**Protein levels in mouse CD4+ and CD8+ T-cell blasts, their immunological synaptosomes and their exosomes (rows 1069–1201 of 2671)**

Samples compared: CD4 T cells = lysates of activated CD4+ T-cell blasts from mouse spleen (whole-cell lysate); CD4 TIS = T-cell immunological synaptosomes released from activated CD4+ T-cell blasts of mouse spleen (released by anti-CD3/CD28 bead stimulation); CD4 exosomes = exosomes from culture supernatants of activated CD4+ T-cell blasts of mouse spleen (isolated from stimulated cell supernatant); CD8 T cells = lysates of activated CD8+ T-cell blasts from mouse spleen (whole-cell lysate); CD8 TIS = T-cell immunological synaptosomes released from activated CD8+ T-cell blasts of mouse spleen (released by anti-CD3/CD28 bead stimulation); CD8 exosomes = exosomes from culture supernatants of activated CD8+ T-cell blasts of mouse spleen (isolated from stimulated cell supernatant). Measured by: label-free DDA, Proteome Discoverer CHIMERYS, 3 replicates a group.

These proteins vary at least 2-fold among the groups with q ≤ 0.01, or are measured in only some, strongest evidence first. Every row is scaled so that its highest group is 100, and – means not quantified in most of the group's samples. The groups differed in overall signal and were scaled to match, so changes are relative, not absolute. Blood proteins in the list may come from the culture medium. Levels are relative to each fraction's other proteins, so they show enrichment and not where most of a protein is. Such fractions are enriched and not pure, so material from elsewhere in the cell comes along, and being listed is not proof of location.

  Tagln2 [Q9WVA4]; CD4 T cells = 16, CD4 TIS = 74, CD4 exosomes = 23, CD8 T cells = 21, CD8 TIS = 100, CD8 exosomes = 21
  Wdr4 [Q9EP82]; CD4 T cells = 73, CD4 TIS = 36, CD4 exosomes = 5, CD8 T cells = 100, CD8 TIS = 14, CD8 exosomes = 55
  Tacc3 [Q9JJ11]; CD4 T cells = 76, CD4 TIS = 9, CD4 exosomes = 4, CD8 T cells = 98, CD8 TIS = 4, CD8 exosomes = 100
  Stk4 [Q9JI11]; CD4 T cells = 62, CD4 TIS = 100, CD4 exosomes = 11, CD8 T cells = 46, CD8 TIS = 35, CD8 exosomes = 63
  Capn5 [O08688]; CD4 T cells = 5, CD4 TIS = 100, CD4 exosomes = 81, CD8 T cells = 23, CD8 TIS = 53, CD8 exosomes = 100
  Ssr4 [Q62186]; CD4 T cells = 100, CD4 TIS = 31, CD4 exosomes = 5, CD8 T cells = 94, CD8 TIS = 2, CD8 exosomes = 68
  Ndufs2 [Q91WD5]; CD4 T cells = 100, CD4 TIS = 32, CD4 exosomes = 2, CD8 T cells = 84, CD8 TIS = 8, CD8 exosomes = –
  Nop53 [Q8BK35]; CD4 T cells = 83, CD4 TIS = 75, CD4 exosomes = 4, CD8 T cells = 100, CD8 TIS = 5, CD8 exosomes = 64
  Ptpre [P49446]; CD4 T cells = 14, CD4 TIS = 57, CD4 exosomes = 4, CD8 T cells = 33, CD8 TIS = 6, CD8 exosomes = 100
  Ppm1g [Q61074]; CD4 T cells = 100, CD4 TIS = 10, CD4 exosomes = 15, CD8 T cells = 94, CD8 TIS = 18, CD8 exosomes = 6
  Mob3a [Q8BSU7]; CD4 T cells = 9, CD4 TIS = 100, CD4 exosomes = 54, CD8 T cells = 15, CD8 TIS = 75, CD8 exosomes = 50
  Eci1 [P42125]; CD4 T cells = 91, CD4 TIS = 79, CD4 exosomes = 9, CD8 T cells = 100, CD8 TIS = –, CD8 exosomes = 14
  Atpaf2 [Q91YY4]; CD4 T cells = 15, CD4 TIS = 100, CD4 exosomes = 21, CD8 T cells = 10, CD8 TIS = 52, CD8 exosomes = 13
  Cyp51a1 [Q8K0C4]; CD4 T cells = 75, CD4 TIS = 16, CD4 exosomes = 100, CD8 T cells = 66, CD8 TIS = 52, CD8 exosomes = 33
  Phb1 [P67778]; CD4 T cells = 93, CD4 TIS = 37, CD4 exosomes = 35, CD8 T cells = 100, CD8 TIS = 47, CD8 exosomes = 17
  Cyth4 [Q80YW0]; CD4 T cells = 3, CD4 TIS = 100, CD4 exosomes = 10, CD8 T cells = 9, CD8 TIS = 55, CD8 exosomes = 11
  Mcmbp [Q8R3C0]; CD4 T cells = 100, CD4 TIS = 9, CD4 exosomes = 9, CD8 T cells = 92, CD8 TIS = 12, CD8 exosomes = 14
  Nudt16 [Q6P3D0]; CD4 T cells = 100, CD4 TIS = 69, CD4 exosomes = 8, CD8 T cells = 89, CD8 TIS = –, CD8 exosomes = 73
  Xab2 [Q9DCD2]; CD4 T cells = 100, CD4 TIS = 48, CD4 exosomes = 17, CD8 T cells = 63, CD8 TIS = 4, CD8 exosomes = 6
  Numa1 [E9Q7G0]; CD4 T cells = 100, CD4 TIS = 14, CD4 exosomes = 46, CD8 T cells = 72, CD8 TIS = 33, CD8 exosomes = 7
  Atp2a3 [Q64518]; CD4 T cells = 72, CD4 TIS = 22, CD4 exosomes = 100, CD8 T cells = 36, CD8 TIS = 12, CD8 exosomes = 7
  Trnt1 [Q8K1J6]; CD4 T cells = 92, CD4 TIS = 6, CD4 exosomes = 14, CD8 T cells = 100, CD8 TIS = 11, CD8 exosomes = 29
  Dennd1b [Q3U1T9]; CD4 T cells = 6, CD4 TIS = 100, CD4 exosomes = 9, CD8 T cells = 6, CD8 TIS = 7, CD8 exosomes = 61
  Supt16h [Q920B9]; CD4 T cells = 100, CD4 TIS = 16, CD4 exosomes = 40, CD8 T cells = 93, CD8 TIS = 26, CD8 exosomes = 86
  Psmg2 [Q9EST4]; CD4 T cells = 100, CD4 TIS = 86, CD4 exosomes = 6, CD8 T cells = 95, CD8 TIS = 17, CD8 exosomes = 61
  Celf1 [P28659]; CD4 T cells = 68, CD4 TIS = 11, CD4 exosomes = 56, CD8 T cells = 59, CD8 TIS = 19, CD8 exosomes = 100
  Adam17 [Q9Z0F8]; CD4 T cells = 4, CD4 TIS = 31, CD4 exosomes = 31, CD8 T cells = –, CD8 TIS = 100, CD8 exosomes = 93
  Kif22 [Q3V300]; CD4 T cells = 100, CD4 TIS = 3, CD4 exosomes = –, CD8 T cells = 48, CD8 TIS = 2, CD8 exosomes = 7
  Chmp6 [P0C0A3]; CD4 T cells = 7, CD4 TIS = 100, CD4 exosomes = 20, CD8 T cells = 5, CD8 TIS = 33, CD8 exosomes = 44
  Mpp1 [P70290]; CD4 T cells = 14, CD4 TIS = 100, CD4 exosomes = 42, CD8 T cells = 13, CD8 TIS = 85, CD8 exosomes = 69
  Sec63 [Q8VHE0]; CD4 T cells = 16, CD4 TIS = 36, CD4 exosomes = 94, CD8 T cells = 14, CD8 TIS = 100, CD8 exosomes = 10
  Ddx39a [Q8VDW0]; CD4 T cells = 100, CD4 TIS = 15, CD4 exosomes = 17, CD8 T cells = 84, CD8 TIS = 14, CD8 exosomes = 28
  Arl3 [Q9WUL7]; CD4 T cells = 45, CD4 TIS = 18, CD4 exosomes = 9, CD8 T cells = 56, CD8 TIS = 5, CD8 exosomes = 100
  Slc2a1 [P17809]; CD4 T cells = 5, CD4 TIS = 45, CD4 exosomes = 13, CD8 T cells = 4, CD8 TIS = 13, CD8 exosomes = 100
  Vps37c [Q8R105]; CD4 T cells = 9, CD4 TIS = 8, CD4 exosomes = 100, CD8 T cells = 7, CD8 TIS = –, CD8 exosomes = 57
  Kif20a [P97329]; CD4 T cells = 100, CD4 TIS = –, CD4 exosomes = 6, CD8 T cells = 43, CD8 TIS = –, CD8 exosomes = –
  Hnrnph1 [O35737]; CD4 T cells = 100, CD4 TIS = 11, CD4 exosomes = 18, CD8 T cells = 90, CD8 TIS = 30, CD8 exosomes = 23
  Snx1 [Q9WV80]; CD4 T cells = 64, CD4 TIS = 68, CD4 exosomes = 4, CD8 T cells = 84, CD8 TIS = 19, CD8 exosomes = 100
  Ipo11 [Q8K2V6]; CD4 T cells = 15, CD4 TIS = 83, CD4 exosomes = 40, CD8 T cells = 8, CD8 TIS = 100, CD8 exosomes = 18
  Chd4 [Q6PDQ2]; CD4 T cells = 99, CD4 TIS = 32, CD4 exosomes = 48, CD8 T cells = 100, CD8 TIS = 11, CD8 exosomes = 45
  Mcm3 [P25206]; CD4 T cells = 93, CD4 TIS = 10, CD4 exosomes = 100, CD8 T cells = 76, CD8 TIS = 62, CD8 exosomes = 41
  Mtap [Q9CQ65]; CD4 T cells = 76, CD4 TIS = 37, CD4 exosomes = 10, CD8 T cells = 100, CD8 TIS = 25, CD8 exosomes = 43
  Fbl [P35550]; CD4 T cells = 51, CD4 TIS = 10, CD4 exosomes = 100, CD8 T cells = 48, CD8 TIS = 10, CD8 exosomes = 25
  Tecpr1 [Q80VP0]; CD4 T cells = 8, CD4 TIS = 100, CD4 exosomes = 20, CD8 T cells = 7, CD8 TIS = 16, CD8 exosomes = 18
  Atad1 [Q9D5T0]; CD4 T cells = 83, CD4 TIS = 19, CD4 exosomes = 6, CD8 T cells = 100, CD8 TIS = 17, CD8 exosomes = –
  Aarsd1 [Q3THG9]; CD4 T cells = 50, CD4 TIS = 100, CD4 exosomes = 99, CD8 T cells = 53, CD8 TIS = 75, CD8 exosomes = 7
  Sh2d3c [Q9QZS8]; CD4 T cells = 14, CD4 TIS = 65, CD4 exosomes = 10, CD8 T cells = 15, CD8 TIS = 85, CD8 exosomes = 100
  Hnrnpab [Q99020]; CD4 T cells = 100, CD4 TIS = 6, CD4 exosomes = 13, CD8 T cells = 99, CD8 TIS = 9, CD8 exosomes = 38
  Tspan4 [Q9DCK3]; CD4 T cells = –, CD4 TIS = 5, CD4 exosomes = 100, CD8 T cells = –, CD8 TIS = 41, CD8 exosomes = 35
  Tnfsf14 [Q9QYH9]; CD4 T cells = 8, CD4 TIS = 22, CD4 exosomes = 6, CD8 T cells = 14, CD8 TIS = 3, CD8 exosomes = 100
  Pnpt1 [Q8K1R3]; CD4 T cells = 95, CD4 TIS = 15, CD4 exosomes = 12, CD8 T cells = 100, CD8 TIS = 6, CD8 exosomes = 53
  Impa1 [O55023]; CD4 T cells = 61, CD4 TIS = 100, CD4 exosomes = 9, CD8 T cells = 64, CD8 TIS = 21, CD8 exosomes = 92
  Fnbp1 [Q80TY0]; CD4 T cells = 22, CD4 TIS = 87, CD4 exosomes = 44, CD8 T cells = 25, CD8 TIS = 100, CD8 exosomes = 35
  Scamp3 [O35609]; CD4 T cells = 14, CD4 TIS = 56, CD4 exosomes = 67, CD8 T cells = 12, CD8 TIS = 67, CD8 exosomes = 100
  Tex10 [Q3URQ0]; CD4 T cells = 100, CD4 TIS = –, CD4 exosomes = 11, CD8 T cells = 82, CD8 TIS = 9, CD8 exosomes = 38
  Pold2 [O35654]; CD4 T cells = 7, CD4 TIS = 29, CD4 exosomes = 78, CD8 T cells = 5, CD8 TIS = 100, CD8 exosomes = 22
  Abtb3 [Q6GQW0]; CD4 T cells = 7, CD4 TIS = –, CD4 exosomes = –, CD8 T cells = 7, CD8 TIS = –, CD8 exosomes = 100
  Ndrg3 [Q9QYF9]; CD4 T cells = 21, CD4 TIS = 49, CD4 exosomes = 8, CD8 T cells = 16, CD8 TIS = 16, CD8 exosomes = 100
  Dnajb11 [Q99KV1]; CD4 T cells = 73, CD4 TIS = 20, CD4 exosomes = 3, CD8 T cells = 100, CD8 TIS = 8, CD8 exosomes = 33
  Tomm40 [Q9QYA2]; CD4 T cells = 100, CD4 TIS = 50, CD4 exosomes = 4, CD8 T cells = 85, CD8 TIS = 5, CD8 exosomes = 25
  Ehbp1l1 [Q99MS7]; CD4 T cells = –, CD4 TIS = 27, CD4 exosomes = 2, CD8 T cells = –, CD8 TIS = 6, CD8 exosomes = 100
  Ddx6 [P54823]; CD4 T cells = 89, CD4 TIS = 15, CD4 exosomes = 6, CD8 T cells = 100, CD8 TIS = 25, CD8 exosomes = 47
  Bcat2 [O35855]; CD4 T cells = 100, CD4 TIS = 21, CD4 exosomes = 4, CD8 T cells = 69, CD8 TIS = 14, CD8 exosomes = 26
  Carnmt1 [Q80UY1]; CD4 T cells = 93, CD4 TIS = 38, CD4 exosomes = 8, CD8 T cells = 100, CD8 TIS = –, CD8 exosomes = –
  Bcap31 [Q61335]; CD4 T cells = 13, CD4 TIS = 11, CD4 exosomes = 100, CD8 T cells = 12, CD8 TIS = 46, CD8 exosomes = 9
  Arpc5l [Q9D898]; CD4 T cells = 7, CD4 TIS = 62, CD4 exosomes = 26, CD8 T cells = 8, CD8 TIS = 100, CD8 exosomes = 22
  Lsg1 [Q3UM18]; CD4 T cells = 100, CD4 TIS = 7, CD4 exosomes = 6, CD8 T cells = 80, CD8 TIS = 18, CD8 exosomes = –
  Pola2 [P33611]; CD4 T cells = 98, CD4 TIS = 19, CD4 exosomes = 25, CD8 T cells = 100, CD8 TIS = 4, CD8 exosomes = 31
  Sec23ip [Q6NZC7]; CD4 T cells = 83, CD4 TIS = 53, CD4 exosomes = 5, CD8 T cells = 100, CD8 TIS = 44, CD8 exosomes = 61
  Timm17b [Q9Z0V7]; CD4 T cells = 97, CD4 TIS = –, CD4 exosomes = 6, CD8 T cells = 100, CD8 TIS = –, CD8 exosomes = –
  Xpot [Q9CRT8]; CD4 T cells = 77, CD4 TIS = 19, CD4 exosomes = 10, CD8 T cells = 100, CD8 TIS = 7, CD8 exosomes = 35
  Tpr [F6ZDS4]; CD4 T cells = 100, CD4 TIS = 11, CD4 exosomes = 11, CD8 T cells = 80, CD8 TIS = 34, CD8 exosomes = 5
  Bcl11b [Q99PV8]; CD4 T cells = 7, CD4 TIS = –, CD4 exosomes = –, CD8 T cells = 4, CD8 TIS = 100, CD8 exosomes = –
  Ctr9 [Q62018]; CD4 T cells = 100, CD4 TIS = –, CD4 exosomes = 1, CD8 T cells = 7, CD8 TIS = –, CD8 exosomes = –
  Acvrl1 [Q61288]; CD4 T cells = –, CD4 TIS = 100, CD4 exosomes = 27, CD8 T cells = –, CD8 TIS = 4, CD8 exosomes = –
  Stag2 [O35638]; CD4 T cells = 100, CD4 TIS = 11, CD4 exosomes = 35, CD8 T cells = 56, CD8 TIS = 42, CD8 exosomes = 14
  Nelfa [Q8BG30]; CD4 T cells = 15, CD4 TIS = 100, CD4 exosomes = 71, CD8 T cells = 12, CD8 TIS = 96, CD8 exosomes = 21
  Utp6 [Q8VCY6]; CD4 T cells = 100, CD4 TIS = –, CD4 exosomes = 2, CD8 T cells = 89, CD8 TIS = –, CD8 exosomes = –
  Obi1 [Q8K2Y0]; CD4 T cells = –, CD4 TIS = 23, CD4 exosomes = 5, CD8 T cells = –, CD8 TIS = 4, CD8 exosomes = 100
  Nit2 [Q9JHW2]; CD4 T cells = 89, CD4 TIS = –, CD4 exosomes = 3, CD8 T cells = 100, CD8 TIS = –, CD8 exosomes = 36
  Pfkl [P12382]; CD4 T cells = 80, CD4 TIS = 52, CD4 exosomes = 7, CD8 T cells = 100, CD8 TIS = 19, CD8 exosomes = 60
  Raly [Q64012]; CD4 T cells = 62, CD4 TIS = 20, CD4 exosomes = 100, CD8 T cells = 51, CD8 TIS = 71, CD8 exosomes = 7
  DSCC1 [Q14AI0]; CD4 T cells = 100, CD4 TIS = 7, CD4 exosomes = –, CD8 T cells = 94, CD8 TIS = 3, CD8 exosomes = –
  Kpna2 [P52293]; CD4 T cells = 94, CD4 TIS = 64, CD4 exosomes = 18, CD8 T cells = 100, CD8 TIS = 42, CD8 exosomes = 30
  Galnt1 [O08912]; CD4 T cells = 8, CD4 TIS = –, CD4 exosomes = 100, CD8 T cells = 5, CD8 TIS = 81, CD8 exosomes = 19
  Mki67 [E9PVX6]; CD4 T cells = 100, CD4 TIS = 26, CD4 exosomes = 56, CD8 T cells = 64, CD8 TIS = 14, CD8 exosomes = 9
  Cops6 [O88545]; CD4 T cells = 100, CD4 TIS = 28, CD4 exosomes = 5, CD8 T cells = 73, CD8 TIS = 16, CD8 exosomes = 95
  Clint1 [Q99KN9]; CD4 T cells = 29, CD4 TIS = 17, CD4 exosomes = 100, CD8 T cells = 18, CD8 TIS = 32, CD8 exosomes = 6
  Ebp [P70245]; CD4 T cells = 6, CD4 TIS = 16, CD4 exosomes = 100, CD8 T cells = 6, CD8 TIS = 82, CD8 exosomes = –
  Trappc12 [Q8K2L8]; CD4 T cells = –, CD4 TIS = 34, CD4 exosomes = 39, CD8 T cells = 7, CD8 TIS = 100, CD8 exosomes = 25
  Dnajc9 [Q91WN1]; CD4 T cells = 57, CD4 TIS = 44, CD4 exosomes = 54, CD8 T cells = 48, CD8 TIS = 100, CD8 exosomes = 9
  Il17ra [Q60943]; CD4 T cells = –, CD4 TIS = 95, CD4 exosomes = 39, CD8 T cells = 4, CD8 TIS = 30, CD8 exosomes = 100
  Nip7 [Q9CXK8]; CD4 T cells = 90, CD4 TIS = 2, CD4 exosomes = –, CD8 T cells = 100, CD8 TIS = –, CD8 exosomes = 30
  Tubb1 [A2AQ07]; CD4 T cells = –, CD4 TIS = 4, CD4 exosomes = 2, CD8 T cells = –, CD8 TIS = –, CD8 exosomes = 100
  Atg7 [Q9D906]; CD4 T cells = 85, CD4 TIS = 15, CD4 exosomes = 15, CD8 T cells = 100, CD8 TIS = 11, CD8 exosomes = –
  Rfc4 [Q99J62]; CD4 T cells = 34, CD4 TIS = 100, CD4 exosomes = 7, CD8 T cells = 32, CD8 TIS = 42, CD8 exosomes = 20
  Kdm3a [Q6PCM1]; CD4 T cells = 47, CD4 TIS = 80, CD4 exosomes = 7, CD8 T cells = 63, CD8 TIS = 41, CD8 exosomes = 100
  Cyld [Q80TQ2]; CD4 T cells = 94, CD4 TIS = 77, CD4 exosomes = 4, CD8 T cells = 100, CD8 TIS = 7, CD8 exosomes = –
  Nptn [P97300]; CD4 T cells = 11, CD4 TIS = 74, CD4 exosomes = 80, CD8 T cells = 11, CD8 TIS = 76, CD8 exosomes = 100
  Gmfb [Q9CQI3]; CD4 T cells = 13, CD4 TIS = 80, CD4 exosomes = 74, CD8 T cells = 13, CD8 TIS = 100, CD8 exosomes = 16
  Cdc42se1 [Q8BHL7]; CD4 T cells = –, CD4 TIS = 55, CD4 exosomes = 55, CD8 T cells = –, CD8 TIS = 100, CD8 exosomes = 5
  Rragc [Q99K70]; CD4 T cells = 51, CD4 TIS = 8, CD4 exosomes = 79, CD8 T cells = 45, CD8 TIS = 100, CD8 exosomes = 85
  Mgat2 [Q921V5]; CD4 T cells = 32, CD4 TIS = 7, CD4 exosomes = 100, CD8 T cells = 28, CD8 TIS = 24, CD8 exosomes = 92
  Ccar2 [Q8VDP4]; CD4 T cells = 100, CD4 TIS = 5, CD4 exosomes = 6, CD8 T cells = 59, CD8 TIS = 6, CD8 exosomes = 18
  Setd1a [E9PYH6]; CD4 T cells = 9, CD4 TIS = 100, CD4 exosomes = 4, CD8 T cells = 14, CD8 TIS = 10, CD8 exosomes = 57
  Parp9 [Q8CAS9]; CD4 T cells = 73, CD4 TIS = 16, CD4 exosomes = 11, CD8 T cells = 100, CD8 TIS = 5, CD8 exosomes = 34
  Pds5a [Q6A026]; CD4 T cells = 100, CD4 TIS = 12, CD4 exosomes = 30, CD8 T cells = 81, CD8 TIS = 21, CD8 exosomes = 42
  Tra2b [P62996]; CD4 T cells = 51, CD4 TIS = 14, CD4 exosomes = 100, CD8 T cells = 47, CD8 TIS = 21, CD8 exosomes = 26
  Smc3 [Q9CW03]; CD4 T cells = 100, CD4 TIS = 12, CD4 exosomes = 21, CD8 T cells = 74, CD8 TIS = 32, CD8 exosomes = 26
  Psip1 [Q99JF8]; CD4 T cells = 100, CD4 TIS = 5, CD4 exosomes = 38, CD8 T cells = 82, CD8 TIS = 49, CD8 exosomes = 5
  Mrpl4 [Q9DCU6]; CD4 T cells = 87, CD4 TIS = –, CD4 exosomes = –, CD8 T cells = 100, CD8 TIS = 2, CD8 exosomes = 30
  Pip4k2c [Q91XU3]; CD4 T cells = 9, CD4 TIS = 100, CD4 exosomes = 24, CD8 T cells = 10, CD8 TIS = 63, CD8 exosomes = 18
  Eif3g [Q9Z1D1]; CD4 T cells = 86, CD4 TIS = 18, CD4 exosomes = 9, CD8 T cells = 100, CD8 TIS = 10, CD8 exosomes = 36
  Dkc1 [Q9ESX5]; CD4 T cells = 91, CD4 TIS = 14, CD4 exosomes = 48, CD8 T cells = 90, CD8 TIS = 100, CD8 exosomes = 58
  Sf3a1 [Q8K4Z5]; CD4 T cells = 100, CD4 TIS = 10, CD4 exosomes = 36, CD8 T cells = 81, CD8 TIS = 47, CD8 exosomes = 19
  Rab2a [P53994]; CD4 T cells = 15, CD4 TIS = 49, CD4 exosomes = 47, CD8 T cells = 17, CD8 TIS = 23, CD8 exosomes = 100
  Txlna [Q6PAM1]; CD4 T cells = 89, CD4 TIS = –, CD4 exosomes = 21, CD8 T cells = 100, CD8 TIS = 8, CD8 exosomes = 62
  Fam50a [Q9WV03]; CD4 T cells = 100, CD4 TIS = 29, CD4 exosomes = 7, CD8 T cells = 67, CD8 TIS = 11, CD8 exosomes = 31
  P04213, T-cell receptor beta chain V region C5; CD4 T cells = –, CD4 TIS = 33, CD4 exosomes = 60, CD8 T cells = –, CD8 TIS = 100, CD8 exosomes = 7
  Naa50 [Q6PGB6]; CD4 T cells = 93, CD4 TIS = 16, CD4 exosomes = 5, CD8 T cells = 100, CD8 TIS = 4, CD8 exosomes = 41
  Rbm8a [Q9CWZ3]; CD4 T cells = 83, CD4 TIS = 14, CD4 exosomes = –, CD8 T cells = 100, CD8 TIS = –, CD8 exosomes = 23
  Cox4i1 [P19783]; CD4 T cells = 100, CD4 TIS = 44, CD4 exosomes = 58, CD8 T cells = 92, CD8 TIS = 41, CD8 exosomes = 14
  Cfl2 [P45591]; CD4 T cells = 7, CD4 TIS = 100, CD4 exosomes = 49, CD8 T cells = –, CD8 TIS = 68, CD8 exosomes = 52
  Actr2 [P61161]; CD4 T cells = 10, CD4 TIS = 100, CD4 exosomes = 7, CD8 T cells = 10, CD8 TIS = 20, CD8 exosomes = 31
  Iars1 [Q8BU30]; CD4 T cells = 74, CD4 TIS = 32, CD4 exosomes = 18, CD8 T cells = 91, CD8 TIS = 25, CD8 exosomes = 100
  Plekhf2 [Q91WB4]; CD4 T cells = 6, CD4 TIS = 100, CD4 exosomes = 14, CD8 T cells = 9, CD8 TIS = 30, CD8 exosomes = –
  Dtymk [P97930]; CD4 T cells = 90, CD4 TIS = 100, CD4 exosomes = 5, CD8 T cells = 58, CD8 TIS = 25, CD8 exosomes = –
  Mcm6 [P97311]; CD4 T cells = 100, CD4 TIS = 13, CD4 exosomes = 29, CD8 T cells = 85, CD8 TIS = 46, CD8 exosomes = 14
  Cenpu [Q8C4M7]; CD4 T cells = 8, CD4 TIS = –, CD4 exosomes = –, CD8 T cells = 26, CD8 TIS = –, CD8 exosomes = 100
  Eif3b [Q8JZQ9]; CD4 T cells = 88, CD4 TIS = 24, CD4 exosomes = 15, CD8 T cells = 100, CD8 TIS = 16, CD8 exosomes = 65
  Lnpk [Q7TQ95]; CD4 T cells = 15, CD4 TIS = 42, CD4 exosomes = 100, CD8 T cells = 15, CD8 TIS = 78, CD8 exosomes = 48
  Mbnl1 [Q9JKP5]; CD4 T cells = 21, CD4 TIS = 74, CD4 exosomes = 100, CD8 T cells = 19, CD8 TIS = 82, CD8 exosomes = 37
  Hsph1 [Q61699]; CD4 T cells = 65, CD4 TIS = 20, CD4 exosomes = 9, CD8 T cells = 100, CD8 TIS = 31, CD8 exosomes = 33